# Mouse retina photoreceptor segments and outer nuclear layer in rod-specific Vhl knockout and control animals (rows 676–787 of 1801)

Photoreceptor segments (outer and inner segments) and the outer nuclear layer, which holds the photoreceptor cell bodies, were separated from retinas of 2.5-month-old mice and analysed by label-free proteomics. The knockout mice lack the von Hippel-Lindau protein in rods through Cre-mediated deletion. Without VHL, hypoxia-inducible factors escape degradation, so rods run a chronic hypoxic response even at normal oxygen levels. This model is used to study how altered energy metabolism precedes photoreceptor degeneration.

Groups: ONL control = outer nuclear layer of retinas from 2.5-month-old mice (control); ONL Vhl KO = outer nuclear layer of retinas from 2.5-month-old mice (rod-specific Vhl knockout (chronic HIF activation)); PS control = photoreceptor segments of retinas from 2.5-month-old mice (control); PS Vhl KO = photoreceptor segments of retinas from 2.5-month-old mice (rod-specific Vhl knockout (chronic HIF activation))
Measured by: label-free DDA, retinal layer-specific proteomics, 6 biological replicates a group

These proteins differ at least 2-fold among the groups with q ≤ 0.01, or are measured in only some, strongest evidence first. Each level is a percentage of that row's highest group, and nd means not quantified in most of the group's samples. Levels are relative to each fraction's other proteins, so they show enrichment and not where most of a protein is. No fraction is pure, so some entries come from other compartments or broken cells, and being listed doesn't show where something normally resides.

Four and a half LIM domains protein 1 (Fhl1): ONL control = 54, ONL Vhl KO = 100, PS control = 19, PS Vhl KO = 14; Tetratricopeptide repeat protein 33 (Ttc33): ONL control = 84, ONL Vhl KO = 100, PS control = 19, PS Vhl KO = 13; Nucleolysin TIAR (Tial1): ONL control = 100, ONL Vhl KO = 100, PS control = 18, PS Vhl KO = 15; Paraspeckle component 1 (Pspc1): ONL control = 100, ONL Vhl KO = 94, PS control = 34, PS Vhl KO = 25; Heterogeneous nuclear ribonucleoprotein H2 (Hnrnph2): ONL control = 100, ONL Vhl KO = 100, PS control = 17, PS Vhl KO = 21; Calcium uptake protein 1, mitochondrial (Micu1): ONL control = 13, ONL Vhl KO = 14, PS control = 98, PS Vhl KO = 100; Succinate dehydrogenase [ubiquinone] flavoprotein subunit, mitochondrial (Sdha): ONL control = 40, ONL Vhl KO = 25, PS control = 100, PS Vhl KO = 75; Lysine-specific demethylase 9 (Rsbn1): ONL control = 86, ONL Vhl KO = 100, PS control = 6, PS Vhl KO = nd; Deoxynucleotidyltransferase terminal-interacting protein 2 (Dnttip2): ONL control = 80, ONL Vhl KO = 100, PS control = 17, PS Vhl KO = 16.
DNA topoisomerase 2-beta (Top2b): ONL control = 100, ONL Vhl KO = 99, PS control = 21, PS Vhl KO = 21; Small ribosomal subunit protein uS5m (Mrps5): ONL control = 22, ONL Vhl KO = 5, PS control = 100, PS Vhl KO = 93; Pseudouridylate synthase RPUSD2 (Rpusd2): ONL control = 100, ONL Vhl KO = 66, PS control = 8, PS Vhl KO = nd; KRR1 small subunit processome component homolog (Krr1): ONL control = 84, ONL Vhl KO = 100, PS control = 24, PS Vhl KO = 31; Phosphatidate cytidylyltransferase 2 (Cds2): ONL control = 100, ONL Vhl KO = 88, PS control = 18, PS Vhl KO = 20; Replication protein A 32 kDa subunit (Rpa2): ONL control = 93, ONL Vhl KO = 100, PS control = 18, PS Vhl KO = 26; Emerin (Emd): ONL control = 87, ONL Vhl KO = 100, PS control = 13, PS Vhl KO = 13; Spliceosome-associated protein CWC15 homolog (Cwc15): ONL control = 86, ONL Vhl KO = 100, PS control = 12, PS Vhl KO = 14; General transcription factor IIF subunit 2 (Gtf2f2): ONL control = 100, ONL Vhl KO = 95, PS control = 23, PS Vhl KO = 25.
Haloacid dehalogenase-like hydrolase domain-containing protein 3 (Hdhd3): ONL control = 23, ONL Vhl KO = 19, PS control = 100, PS Vhl KO = 85; Methylmalonyl-CoA mutase, mitochondrial (Mmut): ONL control = 17, ONL Vhl KO = 12, PS control = 90, PS Vhl KO = 100; RNA-binding protein with serine-rich domain 1 (Rnps1): ONL control = 100, ONL Vhl KO = 94, PS control = 7, PS Vhl KO = 8; DDB1- and CUL4-associated factor 8 (Dcaf8): ONL control = 22, ONL Vhl KO = 22, PS control = 100, PS Vhl KO = 95; Heat shock 70 kDa protein 12A (Hspa12a): ONL control = 100, ONL Vhl KO = 80, PS control = 9, PS Vhl KO = 11; PEST proteolytic signal-containing nuclear protein (Pcnp): ONL control = 85, ONL Vhl KO = 100, PS control = 19, PS Vhl KO = 23; m-AAA protease-interacting protein 1, mitochondrial (Maip1): ONL control = 10, ONL Vhl KO = 8, PS control = 80, PS Vhl KO = 100; Prenylcysteine oxidase 1 (Pcyox1): ONL control = 100, ONL Vhl KO = 95, PS control = 24, PS Vhl KO = 16; Sterile alpha motif domain-containing protein 11 (Samd11): ONL control = 100, ONL Vhl KO = 98, PS control = 20, PS Vhl KO = 20.
Protein FAM98B (Fam98b): ONL control = 66, ONL Vhl KO = 100, PS control = 16, PS Vhl KO = 14; Phospholipid phosphatase 3 (Plpp3): ONL control = 86, ONL Vhl KO = 100, PS control = 21, PS Vhl KO = 18; E3 ubiquitin-protein ligase Rnf220 (Rnf220): ONL control = 100, ONL Vhl KO = 60, PS control = 10, PS Vhl KO = 13; Acyl-CoA dehydrogenase family member 10 (Acad10): ONL control = 14, ONL Vhl KO = 11, PS control = 100, PS Vhl KO = 80; Guanine nucleotide-binding protein G(T) subunit gamma-T1 (Gngt1): ONL control = 16, ONL Vhl KO = 24, PS control = 100, PS Vhl KO = 100; Cytochrome b-c1 complex subunit 8 (Uqcrq): ONL control = 8, ONL Vhl KO = 16, PS control = 100, PS Vhl KO = 80; Guanine nucleotide-binding protein G(i) subunit alpha-2 (Gnai2): ONL control = 92, ONL Vhl KO = 100, PS control = 25, PS Vhl KO = 23; Electron transfer flavoprotein-ubiquinone oxidoreductase, mitochondrial (Etfdh): ONL control = 24, ONL Vhl KO = 23, PS control = 100, PS Vhl KO = 98; Replication protein A 70 kDa DNA-binding subunit (Rpa1): ONL control = 100, ONL Vhl KO = 93, PS control = 15, PS Vhl KO = 12.
Centrosome-associated protein CEP250 (Cep250): ONL control = 12, ONL Vhl KO = 17, PS control = 100, PS Vhl KO = 55; Retinoschisin (Rs1): ONL control = 36, ONL Vhl KO = 29, PS control = 99, PS Vhl KO = 100; Polycomb complex protein BMI-1 (Bmi1): ONL control = 84, ONL Vhl KO = 100, PS control = 22, PS Vhl KO = 9; Actin-like protein 6A (Actl6a): ONL control = 91, ONL Vhl KO = 100, PS control = 20, PS Vhl KO = 20; Protein Aster-B (Gramd1b): ONL control = 100, ONL Vhl KO = 71, PS control = 8, PS Vhl KO = 19; Glutamate carboxypeptidase 2 (Folh1): ONL control = 93, ONL Vhl KO = 100, PS control = 11, PS Vhl KO = nd; 10 kDa heat shock protein, mitochondrial (Hspe1): ONL control = 25, ONL Vhl KO = 22, PS control = 92, PS Vhl KO = 100; Stress-70 protein, mitochondrial (Hspa9): ONL control = 34, ONL Vhl KO = 28, PS control = 100, PS Vhl KO = 94; Small nuclear ribonucleoprotein G (Snrpg): ONL control = 70, ONL Vhl KO = 100, PS control = 18, PS Vhl KO = 13.
Ankyrin-2 (Ank2): ONL control = 100, ONL Vhl KO = 97, PS control = 28, PS Vhl KO = 25; Transmembrane protein 256 (Tmem256): ONL control = 12, ONL Vhl KO = nd, PS control = 100, PS Vhl KO = 70; Pyruvate dehydrogenase E1 component subunit beta, mitochondrial (Pdhb): ONL control = 29, ONL Vhl KO = 23, PS control = 100, PS Vhl KO = 86; Glucocorticoid modulatory element-binding protein 1 (Gmeb1): ONL control = 100, ONL Vhl KO = 100, PS control = nd, PS Vhl KO = 8; Sodium/potassium-transporting ATPase subunit beta-3 (Atp1b3): ONL control = 100, ONL Vhl KO = 93, PS control = 25, PS Vhl KO = 29; Protein NDRG2 (Ndrg2): ONL control = 100, ONL Vhl KO = 87, PS control = 22, PS Vhl KO = 24; Microtubule-associated protein 6 (Map6): ONL control = 100, ONL Vhl KO = 95, PS control = 21, PS Vhl KO = 22; 5-oxoprolinase (Oplah): ONL control = 92, ONL Vhl KO = 100, PS control = 20, PS Vhl KO = 15; SR-related and CTD-associated factor 4 (Scaf4): ONL control = 100, ONL Vhl KO = 87, PS control = 9, PS Vhl KO = 9.
Acyl-coenzyme A thioesterase 11 (Acot11): ONL control = 100, ONL Vhl KO = 96, PS control = 24, PS Vhl KO = 22; Cyclin-T1 (Ccnt1): ONL control = 89, ONL Vhl KO = 100, PS control = 19, PS Vhl KO = 16; ATP synthase peripheral stalk subunit d, mitochondrial (Atp5pd): ONL control = 10, ONL Vhl KO = 16, PS control = 100, PS Vhl KO = 62; Histone-binding protein RBBP7 (Rbbp7): ONL control = 100, ONL Vhl KO = 92, PS control = 14, PS Vhl KO = 12; Tryptophan--tRNA ligase, mitochondrial (Wars2): ONL control = 20, ONL Vhl KO = 12, PS control = 100, PS Vhl KO = 61; Zinc finger protein 143 (Znf143): ONL control = 100, ONL Vhl KO = 81, PS control = 16, PS Vhl KO = 16; U6 snRNA-associated Sm-like protein LSm4 (Lsm4): ONL control = 40, ONL Vhl KO = 100, PS control = 15, PS Vhl KO = 7; UPF0461 protein C5orf24 homolog (Q80X32): ONL control = 56, ONL Vhl KO = 100, PS control = 9, PS Vhl KO = 10; Jouberin (Ahi1): ONL control = 14, ONL Vhl KO = 16, PS control = 100, PS Vhl KO = 99.
Nuclear pore complex protein Nup54 (Nup54): ONL control = 100, ONL Vhl KO = 87, PS control = 10, PS Vhl KO = 23; Dehydrogenase/reductase SDR family member 7B (Dhrs7b): ONL control = 35, ONL Vhl KO = 25, PS control = 97, PS Vhl KO = 100; Ran-binding protein 3 (Ranbp3): ONL control = 99, ONL Vhl KO = 100, PS control = 23, PS Vhl KO = 26; Activated RNA polymerase II transcriptional coactivator p15 (Sub1): ONL control = 100, ONL Vhl KO = 97, PS control = 22, PS Vhl KO = 29; GrpE protein homolog 1, mitochondrial (Grpel1): ONL control = 3, ONL Vhl KO = 15, PS control = 100, PS Vhl KO = 59; Oxygen-regulated protein 1 (Rp1): ONL control = 27, ONL Vhl KO = 28, PS control = 100, PS Vhl KO = 96; Monofunctional C1-tetrahydrofolate synthase, mitochondrial (Mthfd1l): ONL control = 13, ONL Vhl KO = 15, PS control = 23, PS Vhl KO = 100; Alpha-adducin (Add1): ONL control = 100, ONL Vhl KO = 97, PS control = 29, PS Vhl KO = 24; Citramalyl-CoA lyase, mitochondrial (Clybl): ONL control = 14, ONL Vhl KO = 16, PS control = 76, PS Vhl KO = 100.
Isovaleryl-CoA dehydrogenase, mitochondrial (Ivd): ONL control = 15, ONL Vhl KO = 24, PS control = 97, PS Vhl KO = 100; Sodium bicarbonate cotransporter 3 (Slc4a7): ONL control = 100, ONL Vhl KO = 92, PS control = 17, PS Vhl KO = 14; Polyadenylate-binding protein 2 (Pabpn1): ONL control = 100, ONL Vhl KO = 96, PS control = 10, PS Vhl KO = 9; Superkiller complex protein 8 (Skic8): ONL control = 100, ONL Vhl KO = 97, PS control = 25, PS Vhl KO = 22; Myoferlin (Myof): ONL control = 100, ONL Vhl KO = 97, PS control = 29, PS Vhl KO = 25; 5'(3')-deoxyribonucleotidase, mitochondrial (Nt5m): ONL control = 17, ONL Vhl KO = nd, PS control = 100, PS Vhl KO = 76; WD repeat-containing protein 82 (Wdr82): ONL control = 98, ONL Vhl KO = 100, PS control = 27, PS Vhl KO = 25; Afadin (Afdn): ONL control = 100, ONL Vhl KO = 99, PS control = 14, PS Vhl KO = 16; NADH dehydrogenase [ubiquinone] 1 alpha subcomplex subunit 10, mitochondrial (Ndufa10): ONL control = 29, ONL Vhl KO = 24, PS control = 100, PS Vhl KO = 94.
N(G),N(G)-dimethylarginine dimethylaminohydrolase 1 (Ddah1): ONL control = 100, ONL Vhl KO = 99, PS control = 23, PS Vhl KO = 21; UPF0690 protein C1orf52 homolog (Q9CWU4): ONL control = 93, ONL Vhl KO = 100, PS control = 13, PS Vhl KO = 21; Protein NipSnap homolog 2 (Nipsnap2): ONL control = 12, ONL Vhl KO = 23, PS control = 100, PS Vhl KO = 87; Transcriptional regulator ATRX (Atrx): ONL control = 91, ONL Vhl KO = 100, PS control = 15, PS Vhl KO = 12; Nuclear transcription factor Y subunit gamma (Nfyc): ONL control = 100, ONL Vhl KO = 97, PS control = 21, PS Vhl KO = 20; Small ribosomal subunit protein eS1 (Rps3a): ONL control = 3, ONL Vhl KO = 85, PS control = 93, PS Vhl KO = 100; Small ribosomal subunit protein eS28 (Rps28): ONL control = 27, ONL Vhl KO = 22, PS control = 100, PS Vhl KO = 85; Persulfide dioxygenase ETHE1, mitochondrial (Ethe1): ONL control = 21, ONL Vhl KO = 16, PS control = 100, PS Vhl KO = 83; Serine hydrolase BPHL (Bphl): ONL control = 29, ONL Vhl KO = 20, PS control = 100, PS Vhl KO = 81.
Catenin delta-1 (Ctnnd1): ONL control = 100, ONL Vhl KO = 79, PS control = 18, PS Vhl KO = 16; Splicing factor U2AF 65 kDa subunit (U2af2): ONL control = 100, ONL Vhl KO = 87, PS control = 25, PS Vhl KO = 25; U6 snRNA-associated Sm-like protein LSm8 (Lsm8): ONL control = 25, ONL Vhl KO = 21, PS control = 100, PS Vhl KO = 68; Coiled-coil domain-containing protein 177 (Ccdc177): ONL control = 13, ONL Vhl KO = 13, PS control = 100, PS Vhl KO = 73; Sodium- and chloride-dependent GABA transporter 1 (Slc6a1): ONL control = 100, ONL Vhl KO = 87, PS control = 18, PS Vhl KO = 20; CCHC-type zinc finger nucleic acid binding protein (Cnbp): ONL control = 100, ONL Vhl KO = 86, PS control = 22, PS Vhl KO = 17; Dihydropyrimidinase-related protein 5 (Dpysl5): ONL control = 93, ONL Vhl KO = 100, PS control = 24, PS Vhl KO = 24; Heme oxygenase 2 (Hmox2): ONL control = 94, ONL Vhl KO = 100, PS control = 33, PS Vhl KO = 22; ATP-dependent RNA helicase DDX18 (Ddx18): ONL control = 100, ONL Vhl KO = 86, PS control = 20, PS Vhl KO = 25.
Vesicular glutamate transporter 1 (Slc17a7): ONL control = 100, ONL Vhl KO = 85, PS control = 11, PS Vhl KO = 17; Neurocalcin-delta (Ncald): ONL control = 99, ONL Vhl KO = 100, PS control = 21, PS Vhl KO = 13; Nucleophosmin (Npm1): ONL control = 100, ONL Vhl KO = 93, PS control = 32, PS Vhl KO = 23; Conserved oligomeric Golgi complex subunit 7 (Cog7): ONL control = 19, ONL Vhl KO = 14, PS control = 87, PS Vhl KO = 100; FYVE and coiled-coil domain-containing protein 1 (Fyco1): ONL control = 93, ONL Vhl KO = 100, PS control = 26, PS Vhl KO = 25; Adapter molecule crk (Crk): ONL control = 86, ONL Vhl KO = 100, PS control = 23, PS Vhl KO = 23; General transcription factor IIE subunit 2 (Gtf2e2): ONL control = 70, ONL Vhl KO = 100, PS control = 11, PS Vhl KO = 14; Serine/arginine repetitive matrix protein 2 (Srrm2): ONL control = 91, ONL Vhl KO = 100, PS control = 21, PS Vhl KO = 32; Peptidyl-prolyl cis-trans isomerase FKBP5 (Fkbp5): ONL control = 100, ONL Vhl KO = 95, PS control = 28, PS Vhl KO = 27.
Tudor and KH domain-containing protein (Tdrkh): ONL control = 11, ONL Vhl KO = 11, PS control = 79, PS Vhl KO = 100; Mitochondrial pyruvate carrier 2 (Mpc2): ONL control = 17, ONL Vhl KO = 16, PS control = 100, PS Vhl KO = 87; Outer mitochondrial transmembrane helix translocase (Atad1): ONL control = 26, ONL Vhl KO = 25, PS control = 100, PS Vhl KO = 94; Poly(U)-binding-splicing factor PUF60 (Puf60): ONL control = 100, ONL Vhl KO = 100, PS control = 18, PS Vhl KO = 19.